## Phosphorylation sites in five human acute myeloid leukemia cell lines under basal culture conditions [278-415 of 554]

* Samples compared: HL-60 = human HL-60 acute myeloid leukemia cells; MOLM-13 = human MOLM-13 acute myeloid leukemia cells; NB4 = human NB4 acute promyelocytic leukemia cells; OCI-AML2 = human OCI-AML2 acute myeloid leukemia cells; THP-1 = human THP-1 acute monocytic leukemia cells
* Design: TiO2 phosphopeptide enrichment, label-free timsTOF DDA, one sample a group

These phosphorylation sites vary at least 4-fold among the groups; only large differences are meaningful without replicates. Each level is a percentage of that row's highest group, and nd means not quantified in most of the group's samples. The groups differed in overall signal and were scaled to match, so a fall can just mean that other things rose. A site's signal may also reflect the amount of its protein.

Calcium-regulated heat-stable protein 1 (CARHSP1 S41) [Q9Y2V2]: HL-60 = nd, MOLM-13 = nd, NB4 = 100, OCI-AML2 = 67, THP-1 = 8; Serine/threonine-protein kinase PRP4 homolog (PRP4K S277) [Q13523]: HL-60 = nd, MOLM-13 = 13, NB4 = 100, OCI-AML2 = nd, THP-1 = 17; TOX high mobility group box family member 4 (TOX4 T176) [O94842]: HL-60 = nd, MOLM-13 = 100, NB4 = nd, OCI-AML2 = nd, THP-1 = 19; Protein SON (SON S2009) [P18583]: HL-60 = 4, MOLM-13 = 4, NB4 = 52, OCI-AML2 = nd, THP-1 = 100; Rho guanine nucleotide exchange factor 2 (ARHGEF2 S782) [Q92974]: HL-60 = nd, MOLM-13 = nd, NB4 = nd, OCI-AML2 = 100, THP-1 = 24; Phosphoribosyl pyrophosphate synthase-associated protein 2 (PRPSAP2 S227) [O60256]: HL-60 = 23, MOLM-13 = 8, NB4 = 45, OCI-AML2 = 100, THP-1 = 25; Chromosome alignment-maintaining phosphoprotein 1 (CHAMP1 S445) [Q96JM3]: HL-60 = 100, MOLM-13 = 79, NB4 = 86, OCI-AML2 = 20, THP-1 = 19; Forkhead box protein K1 (FOXK1 S416) [P85037]: HL-60 = 36, MOLM-13 = 35, NB4 = 11, OCI-AML2 = 100, THP-1 = 21; Serine/arginine repetitive matrix protein 2 (SRRM2 S1497) [Q9UQ35]: HL-60 = 13, MOLM-13 = 31, NB4 = 64, OCI-AML2 = 20, THP-1 = 100; Serine/arginine repetitive matrix protein 2 (SRRM2 S1502) [Q9UQ35]: HL-60 = 13, MOLM-13 = 31, NB4 = 64, OCI-AML2 = 15, THP-1 = 100; ELL-associated factor 1 (EAF1 S165) [Q96JC9]: HL-60 = 100, MOLM-13 = nd, NB4 = 3, OCI-AML2 = nd, THP-1 = nd; FACT complex subunit SSRP1 (SSRP1 S671) [Q08945]: HL-60 = 9, MOLM-13 = 20, NB4 = 100, OCI-AML2 = 39, THP-1 = nd; CD2 antigen cytoplasmic tail-binding protein 2 (CD2BP2 S195) [O95400]: HL-60 = nd, MOLM-13 = 14, NB4 = nd, OCI-AML2 = 36, THP-1 = 100; E3 ubiquitin-protein ligase MYCBP2 (MYCBP2 S181 and/or S183) [O75592]: HL-60 = nd, MOLM-13 = 100, NB4 = 65, OCI-AML2 = nd, THP-1 = 24; CapZ-interacting protein (RCSD1 S105 and/or S108) [Q6JBY9]: HL-60 = 100, MOLM-13 = nd, NB4 = 2, OCI-AML2 = 18, THP-1 = nd; Zinc finger CCCH domain-containing protein 13 (ZC3H13 S77) [Q5T200]: HL-60 = nd, MOLM-13 = 10, NB4 = 100, OCI-AML2 = nd, THP-1 = 10; Thyroid hormone receptor-associated protein 3 (THRAP3 S253) [Q9Y2W1]: HL-60 = 100, MOLM-13 = 92, NB4 = 21, OCI-AML2 = 48, THP-1 = nd; Serine/arginine repetitive matrix protein 1 (SRRM1 S549 and/or S551) [Q8IYB3]: HL-60 = nd, MOLM-13 = nd, NB4 = 100, OCI-AML2 = nd, THP-1 = 13; RISC-loading complex subunit TARBP2 (TARBP2 S152) [Q15633]: HL-60 = 10, MOLM-13 = nd, NB4 = 100, OCI-AML2 = nd, THP-1 = nd; CapZ-interacting protein (RCSD1 S267 and/or S268) [Q6JBY9]: HL-60 = nd, MOLM-13 = 100, NB4 = 19, OCI-AML2 = nd, THP-1 = nd; Enhancer of mRNA-decapping protein 4 (EDC4 S723) [Q6P2E9]: HL-60 = 100, MOLM-13 = nd, NB4 = 7, OCI-AML2 = nd, THP-1 = nd; Serine/arginine repetitive matrix protein 1 (SRRM1 S756) [Q8IYB3]: HL-60 = 18, MOLM-13 = 9, NB4 = 100, OCI-AML2 = 6, THP-1 = 40; AT-rich interactive domain-containing protein 3A (ARID3A S101) [Q99856]: HL-60 = 100, MOLM-13 = 30, NB4 = nd, OCI-AML2 = 18, THP-1 = 79; CD2 antigen cytoplasmic tail-binding protein 2 (CD2BP2 S194) [O95400]: HL-60 = nd, MOLM-13 = 14, NB4 = nd, OCI-AML2 = nd, THP-1 = 100; Nuclear receptor coactivator 5 (NCOA5 S9) [Q9HCD5]: HL-60 = 100, MOLM-13 = 70, NB4 = 48, OCI-AML2 = 22, THP-1 = 100; Histone deacetylase 1 (HDAC1 S393) [Q13547]: HL-60 = nd, MOLM-13 = 9, NB4 = 14, OCI-AML2 = nd, THP-1 = 100; Nuclear autoantigen Sp-100 (SP100 S18) [P23497]: HL-60 = 34, MOLM-13 = 36, NB4 = 67, OCI-AML2 = 100, THP-1 = 18; Eukaryotic translation initiation factor 4 gamma 1 (EIF4G1 S1187) [Q04637]: HL-60 = 30, MOLM-13 = 42, NB4 = 7, OCI-AML2 = 100, THP-1 = 41.
Exportin-4 (XPO4 S521) [Q9C0E2]: HL-60 = nd, MOLM-13 = 100, NB4 = nd, OCI-AML2 = 16, THP-1 = nd; DNA-binding protein SATB2 (SATB2 S20) [Q9UPW6]: HL-60 = nd, MOLM-13 = 40, NB4 = 22, OCI-AML2 = 24, THP-1 = 100; Serine/arginine repetitive matrix protein 2 (SRRM2 S534 and/or S536) [Q9UQ35]: HL-60 = nd, MOLM-13 = 41, NB4 = 100, OCI-AML2 = 24, THP-1 = 45; Heat shock factor protein 1 (HSF1 S303) [Q00613]: HL-60 = 5, MOLM-13 = 100, NB4 = nd, OCI-AML2 = 4, THP-1 = 18; Interferon regulatory factor 2-binding protein 1 (IRF2BP1 S453) [Q8IU81]: HL-60 = nd, MOLM-13 = 24, NB4 = 100, OCI-AML2 = 41, THP-1 = 65; Cytoplasmic dynein 1 light intermediate chain 1 (DYNC1LI1 S207) [Q9Y6G9]: HL-60 = 100, MOLM-13 = 59, NB4 = 13, OCI-AML2 = nd, THP-1 = nd; Zinc finger protein 687 (ZNF687 S1057) [Q8N1G0]: HL-60 = 26, MOLM-13 = 38, NB4 = nd, OCI-AML2 = 100, THP-1 = 19; Unconventional myosin-XVIIIa (MYO18A S397) [Q92614-2]: HL-60 = 26, MOLM-13 = 47, NB4 = 17, OCI-AML2 = 61, THP-1 = 100; Heterogeneous nuclear ribonucleoprotein H (HNRNPH1 S104) [P31943]: HL-60 = 23, MOLM-13 = 73, NB4 = 30, OCI-AML2 = 100, THP-1 = nd; Arginine/serine-rich coiled-coil protein 2 (RSRC2 S218 and/or T220 and/or S222) [Q7L4I2]: HL-60 = 100, MOLM-13 = 12, NB4 = 100, OCI-AML2 = nd, THP-1 = nd; BRCA1-A complex subunit RAP80 (UIMC1 S380 and/or S383) [Q96RL1]: HL-60 = 100, MOLM-13 = 17, NB4 = nd, OCI-AML2 = nd, THP-1 = nd; Heterogeneous nuclear ribonucleoprotein K (HNRNPK S116) [P61978]: HL-60 = nd, MOLM-13 = nd, NB4 = 100, OCI-AML2 = nd, THP-1 = 5; DNA topoisomerase 2-beta (TOP2B S1344) [Q02880]: HL-60 = 44, MOLM-13 = nd, NB4 = 5, OCI-AML2 = 55, THP-1 = 100; Centrosomal protein 43 (CEP43 S160) [O95684]: HL-60 = 100, MOLM-13 = 87, NB4 = 97, OCI-AML2 = 64, THP-1 = 24; Integrator complex subunit 12 (INTS12 S128) [Q96CB8]: HL-60 = 54, MOLM-13 = 70, NB4 = 20, OCI-AML2 = 100, THP-1 = nd; RAF proto-oncogene serine/threonine-protein kinase (RAF1 S259) [P04049]: HL-60 = 20, MOLM-13 = nd, NB4 = 28, OCI-AML2 = 100, THP-1 = 34; Plastin-2 (LCP1 S5) [P13796]: HL-60 = nd, MOLM-13 = 100, NB4 = 10, OCI-AML2 = nd, THP-1 = nd; CapZ-interacting protein (RCSD1 S68) [Q6JBY9]: HL-60 = 50, MOLM-13 = 98, NB4 = 23, OCI-AML2 = nd, THP-1 = 100; RalBP1-associated Eps domain-containing protein 1 (REPS1 S482) [Q96D71]: HL-60 = 100, MOLM-13 = nd, NB4 = 14, OCI-AML2 = 67, THP-1 = nd; Misshapen-like kinase 1 (MINK1 S763) [Q8N4C8]: HL-60 = 20, MOLM-13 = 71, NB4 = 19, OCI-AML2 = 100, THP-1 = 58; Zinc finger protein 592 (ZNF592 S691) [Q92610]: HL-60 = 21, MOLM-13 = 63, NB4 = 44, OCI-AML2 = nd, THP-1 = 100; Serine/arginine-rich splicing factor 11 (SRSF11 S449) [Q05519]: HL-60 = 100, MOLM-13 = 19, NB4 = 25, OCI-AML2 = 7, THP-1 = 42; Serine/arginine repetitive matrix protein 2 (SRRM2 S1499) [Q9UQ35]: HL-60 = 9, MOLM-13 = 33, NB4 = 31, OCI-AML2 = 24, THP-1 = 100; Apoptotic chromatin condensation inducer in the nucleus (ACIN1 S1004) [Q9UKV3]: HL-60 = 54, MOLM-13 = 48, NB4 = 4, OCI-AML2 = 100, THP-1 = 56; Serine/threonine-protein kinase WNK1 (WNK1 S2032) [Q9H4A3]: HL-60 = nd, MOLM-13 = 100, NB4 = 29, OCI-AML2 = 19, THP-1 = 49; Centrosomal protein 43 (CEP43 S156) [O95684]: HL-60 = 95, MOLM-13 = 100, NB4 = 95, OCI-AML2 = 98, THP-1 = 22; Y-box-binding protein 3 (YBX3 S34) [P16989]: HL-60 = 100, MOLM-13 = nd, NB4 = 22, OCI-AML2 = nd, THP-1 = nd; Proliferation marker protein Ki-67 (MKI67 S2344) [P46013]: HL-60 = 24, MOLM-13 = 39, NB4 = nd, OCI-AML2 = 100, THP-1 = 45.
CD44 antigen (CD44 S706) [P16070]: HL-60 = 100, MOLM-13 = nd, NB4 = 31, OCI-AML2 = 15, THP-1 = 4; RNA-binding protein 6 (RBM6 S891) [P78332]: HL-60 = 100, MOLM-13 = 5, NB4 = nd, OCI-AML2 = nd, THP-1 = 24; FK506-binding protein 15 (FKBP15 S956) [Q5T1M5]: HL-60 = 100, MOLM-13 = 96, NB4 = 61, OCI-AML2 = 20, THP-1 = 30; SH3 domain-binding protein 1 (SH3BP1 S262) [Q9Y3L3]: HL-60 = 66, MOLM-13 = 7, NB4 = 100, OCI-AML2 = 17, THP-1 = 91; Tensin-3 (TNS3 S660) [Q68CZ2]: HL-60 = nd, MOLM-13 = nd, NB4 = nd, OCI-AML2 = 100, THP-1 = 11; Cleavage and polyadenylation specificity factor subunit 2 (CPSF2 S419 and/or S420) [Q9P2I0]: HL-60 = 17, MOLM-13 = 28, NB4 = nd, OCI-AML2 = nd, THP-1 = 100; Bifunctional glutamate/proline--tRNA ligase (EPRS1 S886) [P07814]: HL-60 = 100, MOLM-13 = 43, NB4 = 20, OCI-AML2 = 37, THP-1 = 61; La-related protein 7 (LARP7 S337) [Q4G0J3]: HL-60 = 24, MOLM-13 = 100, NB4 = 29, OCI-AML2 = nd, THP-1 = 62; 1-phosphatidylinositol 4,5-bisphosphate phosphodiesterase beta-2 (PLCB2 S958) [Q00722]: HL-60 = 22, MOLM-13 = nd, NB4 = nd, OCI-AML2 = nd, THP-1 = 100; Serine/threonine-protein kinase Nek9 (NEK9 S869) [Q8TD19]: HL-60 = 39, MOLM-13 = 100, NB4 = 21, OCI-AML2 = 12, THP-1 = 26; Nuclear ubiquitous casein and cyclin-dependent kinase substrate 1 (NUCKS1 S61) [Q9H1E3]: HL-60 = 19, MOLM-13 = 7, NB4 = 100, OCI-AML2 = nd, THP-1 = 7; Microtubule-associated protein 1S (MAP1S S729) [Q66K74]: HL-60 = 100, MOLM-13 = 10, NB4 = 42, OCI-AML2 = nd, THP-1 = nd; YTH domain-containing protein 1 (YTHDC1 S308) [Q96MU7]: HL-60 = 100, MOLM-13 = 16, NB4 = 20, OCI-AML2 = 47, THP-1 = 9; Remodeling and spacing factor 1 (RSF1 S604) [Q96T23]: HL-60 = 100, MOLM-13 = 29, NB4 = 23, OCI-AML2 = nd, THP-1 = 26; Neuroblast differentiation-associated protein AHNAK (AHNAK S93) [Q09666]: HL-60 = nd, MOLM-13 = 100, NB4 = nd, OCI-AML2 = 20, THP-1 = nd; Serine/arginine repetitive matrix protein 2 (SRRM2 S954) [Q9UQ35]: HL-60 = 30, MOLM-13 = 100, NB4 = 60, OCI-AML2 = 51, THP-1 = 10; YTH domain-containing protein 1 (YTHDC1 S424) [Q96MU7]: HL-60 = 100, MOLM-13 = nd, NB4 = nd, OCI-AML2 = 82, THP-1 = 6; Serine/arginine repetitive matrix protein 1 (SRRM1 S414) [Q8IYB3]: HL-60 = 16, MOLM-13 = 2, NB4 = nd, OCI-AML2 = 9, THP-1 = 100; Serine/arginine-rich splicing factor 9 (SRSF9 S211) [Q13242]: HL-60 = 100, MOLM-13 = 65, NB4 = 22, OCI-AML2 = 31, THP-1 = nd; THO complex subunit 2 (THOC2 S1417) [Q8NI27]: HL-60 = 100, MOLM-13 = 14, NB4 = 16, OCI-AML2 = nd, THP-1 = nd; General transcription factor II-I (GTF2I S674) [P78347]: HL-60 = 100, MOLM-13 = 3, NB4 = nd, OCI-AML2 = 7, THP-1 = 8; Chromatin assembly factor 1 subunit B (CHAF1B S429) [Q13112]: HL-60 = 13, MOLM-13 = 19, NB4 = 4, OCI-AML2 = 17, THP-1 = 100; General transcription factor 3C polypeptide 2 (GTF3C2 S220) [Q8WUA4]: HL-60 = 100, MOLM-13 = 5, NB4 = 4, OCI-AML2 = nd, THP-1 = 47; BCL2/adenovirus E1B 19 kDa protein-interacting protein 3-like (BNIP3L S118) [O60238]: HL-60 = 8, MOLM-13 = 100, NB4 = 14, OCI-AML2 = 24, THP-1 = 13; Gasdermin-D (GSDMD S252) [P57764]: HL-60 = nd, MOLM-13 = 29, NB4 = nd, OCI-AML2 = 100, THP-1 = 17; Serine/threonine-protein kinase Nek9 (NEK9 S868) [Q8TD19]: HL-60 = 37, MOLM-13 = 100, NB4 = 21, OCI-AML2 = 13, THP-1 = 26; Calcium/calmodulin-dependent protein kinase kinase 2 (CAMKK2 S129) [Q96RR4]: HL-60 = 22, MOLM-13 = nd, NB4 = 30, OCI-AML2 = 100, THP-1 = nd; Neuroblast differentiation-associated protein AHNAK (AHNAK S135) [Q09666]: HL-60 = 24, MOLM-13 = 100, NB4 = 42, OCI-AML2 = 23, THP-1 = 17.
WW domain-containing adapter protein with coiled-coil (WAC S511) [Q9BTA9]: HL-60 = 71, MOLM-13 = 10, NB4 = 51, OCI-AML2 = 100, THP-1 = 78; ATP-dependent RNA helicase DDX24 (DDX24 S94) [Q9GZR7]: HL-60 = nd, MOLM-13 = 23, NB4 = 100, OCI-AML2 = nd, THP-1 = 23; Protein Wiz (WIZ S1012) [O95785]: HL-60 = 58, MOLM-13 = 89, NB4 = 100, OCI-AML2 = nd, THP-1 = 19; Transformer-2 protein homolog alpha (TRA2A S20) [Q13595]: HL-60 = 100, MOLM-13 = nd, NB4 = nd, OCI-AML2 = 10, THP-1 = 44; Transmembrane protein 154 (TMEM154 S179) [Q6P9G4]: HL-60 = 7, MOLM-13 = 100, NB4 = nd, OCI-AML2 = 68, THP-1 = nd; E3 ubiquitin-protein ligase TRIM33 (TRIM33 S1105) [Q9UPN9]: HL-60 = 31, MOLM-13 = 31, NB4 = 25, OCI-AML2 = nd, THP-1 = 100; Kinesin-like protein KIF18B (KIF18B S662) [Q86Y91]: HL-60 = 23, MOLM-13 = 21, NB4 = 49, OCI-AML2 = 60, THP-1 = 100; Bcl-2-associated transcription factor 1 (BCLAF1 S512) [Q9NYF8]: HL-60 = 94, MOLM-13 = 56, NB4 = nd, OCI-AML2 = 100, THP-1 = 4; High mobility group protein HMGI-C (HMGA2 S101) [P52926]: HL-60 = 14, MOLM-13 = nd, NB4 = 100, OCI-AML2 = nd, THP-1 = nd; Septin-2 (SEPTIN2 S218) [Q15019]: HL-60 = 19, MOLM-13 = 100, NB4 = nd, OCI-AML2 = nd, THP-1 = nd; Serine/arginine repetitive matrix protein 1 (SRRM1 S450) [Q8IYB3]: HL-60 = nd, MOLM-13 = 12, NB4 = 100, OCI-AML2 = nd, THP-1 = nd; Protein CASC3 (CASC3 S148) [O15234]: HL-60 = nd, MOLM-13 = 24, NB4 = 63, OCI-AML2 = 100, THP-1 = 91; Ras-related protein Rab-44 (RAB44 S598) [Q7Z6P3]: HL-60 = 100, MOLM-13 = nd, NB4 = 9, OCI-AML2 = nd, THP-1 = 44; Cytospin-B (SPECC1 S55) [Q5M775]: HL-60 = nd, MOLM-13 = 66, NB4 = 22, OCI-AML2 = 100, THP-1 = 18; Calnexin (CANX S583) [P27824]: HL-60 = 67, MOLM-13 = 91, NB4 = 8, OCI-AML2 = 15, THP-1 = 100; C2 domain-containing protein 5 (C2CD5 S659) [Q86YS7]: HL-60 = 74, MOLM-13 = 78, NB4 = 76, OCI-AML2 = 100, THP-1 = 23; Treacle protein (TCOF1 S381) [Q13428]: HL-60 = 17, MOLM-13 = 14, NB4 = 38, OCI-AML2 = nd, THP-1 = 100; Serine/arginine repetitive matrix protein 2 (SRRM2 S1329) [Q9UQ35]: HL-60 = 76, MOLM-13 = 100, NB4 = 62, OCI-AML2 = 22, THP-1 = nd; Diphosphomevalonate decarboxylase (MVD S96) [P53602]: HL-60 = 86, MOLM-13 = 17, NB4 = 100, OCI-AML2 = 74, THP-1 = nd; Protein NDRG1 (NDRG1 S330) [Q92597]: HL-60 = nd, MOLM-13 = 100, NB4 = nd, OCI-AML2 = 11, THP-1 = nd; Serine/threonine-protein kinase WNK1 (WNK1 S2029) [Q9H4A3]: HL-60 = nd, MOLM-13 = 100, NB4 = 25, OCI-AML2 = 26, THP-1 = 63; Serine/threonine-protein phosphatase 6 regulatory subunit 1 (PPP6R1 S529) [Q9UPN7]: HL-60 = 70, MOLM-13 = 100, NB4 = 72, OCI-AML2 = nd, THP-1 = 18; Serine/arginine repetitive matrix protein 2 (SRRM2 S1064) [Q9UQ35]: HL-60 = 34, MOLM-13 = 39, NB4 = 46, OCI-AML2 = 14, THP-1 = 100; Ribosomal protein S6 kinase alpha-3 (RPS6KA3 S369) [P51812]: HL-60 = 100, MOLM-13 = 22, NB4 = 81, OCI-AML2 = 73, THP-1 = nd; CCAAT/enhancer-binding protein epsilon (CEBPE S188) [Q15744]: HL-60 = 15, MOLM-13 = nd, NB4 = 100, OCI-AML2 = nd, THP-1 = nd; Mis18-binding protein 1 (MIS18BP1 S767) [Q6P0N0]: HL-60 = 18, MOLM-13 = nd, NB4 = 100, OCI-AML2 = nd, THP-1 = nd; U5 small nuclear ribonucleoprotein TSSC4 (TSSC4 S146) [Q9Y5U2]: HL-60 = nd, MOLM-13 = 21, NB4 = 18, OCI-AML2 = 100, THP-1 = nd; Zinc finger MYM-type protein 3 (ZMYM3 S464) [Q14202]: HL-60 = 100, MOLM-13 = 15, NB4 = nd, OCI-AML2 = nd, THP-1 = nd.
Mis18-binding protein 1 (MIS18BP1 S776) [Q6P0N0]: HL-60 = 55, MOLM-13 = 23, NB4 = 100, OCI-AML2 = 20, THP-1 = 14; Nucleolar protein 58 (NOP58 S514) [Q9Y2X3]: HL-60 = 100, MOLM-13 = 20, NB4 = 23, OCI-AML2 = nd, THP-1 = nd; NGFI-A-binding protein 2 (NAB2 S6) [Q15742]: HL-60 = nd, MOLM-13 = nd, NB4 = 100, OCI-AML2 = nd, THP-1 = 19; D-aminoacyl-tRNA deacylase 1 (DTD1 S197) [Q8TEA8]: HL-60 = 21, MOLM-13 = 29, NB4 = 100, OCI-AML2 = nd, THP-1 = nd; Treacle protein (TCOF1 S349) [Q13428]: HL-60 = 100, MOLM-13 = nd, NB4 = 18, OCI-AML2 = 59, THP-1 = 38; E3 ubiquitin-protein ligase PPP1R11 (PPP1R11 S74) [O60927]: HL-60 = 57, MOLM-13 = 63, NB4 = 22, OCI-AML2 = 100, THP-1 = nd; Transcription intermediary factor 1-beta (TRIM28 S50) [Q13263]: HL-60 = 100, MOLM-13 = 11, NB4 = nd, OCI-AML2 = nd, THP-1 = nd; Sister chromatid cohesion protein PDS5 homolog B (PDS5B S1166) [Q9NTI5]: HL-60 = 66, MOLM-13 = nd, NB4 = 12, OCI-AML2 = 17, THP-1 = 100; Extended synaptotagmin-1 (ESYT1 S627) [Q9BSJ8]: HL-60 = 48, MOLM-13 = 100, NB4 = 85, OCI-AML2 = 14, THP-1 = 80; Ashwin (C2orf49 S189) [Q9BVC5]: HL-60 = 100, MOLM-13 = 38, NB4 = 22, OCI-AML2 = 40, THP-1 = nd; Serine/arginine repetitive matrix protein 2 (SRRM2 S1382) [Q9UQ35]: HL-60 = 33, MOLM-13 = 100, NB4 = 10, OCI-AML2 = nd, THP-1 = nd; Heterogeneous nuclear ribonucleoprotein D0 (HNRNPD S83) [Q14103]: HL-60 = 100, MOLM-13 = 24, NB4 = 32, OCI-AML2 = 46, THP-1 = 30; Thyroid hormone receptor-associated protein 3 (THRAP3 S682) [Q9Y2W1]: HL-60 = 100, MOLM-13 = 74, NB4 = nd, OCI-AML2 = 76, THP-1 = 18; Dynamin-1-like protein (DNM1L S616) [O00429]: HL-60 = 100, MOLM-13 = nd, NB4 = 22, OCI-AML2 = nd, THP-1 = nd; AT-rich interactive domain-containing protein 3A (ARID3A S119) [Q99856]: HL-60 = 17, MOLM-13 = 100, NB4 = 56, OCI-AML2 = 62, THP-1 = nd; Scaffold attachment factor B1 (SAFB S383) [Q15424]: HL-60 = 22, MOLM-13 = 26, NB4 = 82, OCI-AML2 = nd, THP-1 = 100; Rho guanine nucleotide exchange factor 2 (ARHGEF2 S960) [Q92974]: HL-60 = 100, MOLM-13 = 22, NB4 = nd, OCI-AML2 = nd, THP-1 = nd; Zinc finger protein Gfi-1 (GFI1 S94) [Q99684]: HL-60 = 29, MOLM-13 = nd, NB4 = nd, OCI-AML2 = 100, THP-1 = 13; Serine/arginine repetitive matrix protein 2 (SRRM2 S1219) [Q9UQ35]: HL-60 = 89, MOLM-13 = 37, NB4 = 24, OCI-AML2 = 5, THP-1 = 100; Runt-related transcription factor 1 (RUNX1 S212) [Q01196]: HL-60 = nd, MOLM-13 = 10, NB4 = 100, OCI-AML2 = nd, THP-1 = 19; Histone-lysine N-methyltransferase, H3 lysine-79 specific (DOT1L S786) [Q8TEK3]: HL-60 = 13, MOLM-13 = 69, NB4 = 28, OCI-AML2 = 100, THP-1 = 47; Mediator of DNA damage checkpoint protein 1 (MDC1 S780) [Q14676]: HL-60 = 31, MOLM-13 = 18, NB4 = 100, OCI-AML2 = nd, THP-1 = nd; 5'-3' exoribonuclease 2 (XRN2 S448) [Q9H0D6]: HL-60 = 20, MOLM-13 = 9, NB4 = 100, OCI-AML2 = nd, THP-1 = 14; Ubiquitin carboxyl-terminal hydrolase 14 (USP14 S394) [P54578]: HL-60 = 100, MOLM-13 = 8, NB4 = nd, OCI-AML2 = nd, THP-1 = 25; RNA-binding motif protein, X chromosome (RBMX S88) [P38159]: HL-60 = 31, MOLM-13 = 39, NB4 = nd, OCI-AML2 = 100, THP-1 = 22; Sterile alpha motif domain-containing protein 1 (SAMD1 S161) [Q6SPF0]: HL-60 = 100, MOLM-13 = 92, NB4 = 16, OCI-AML2 = 77, THP-1 = nd.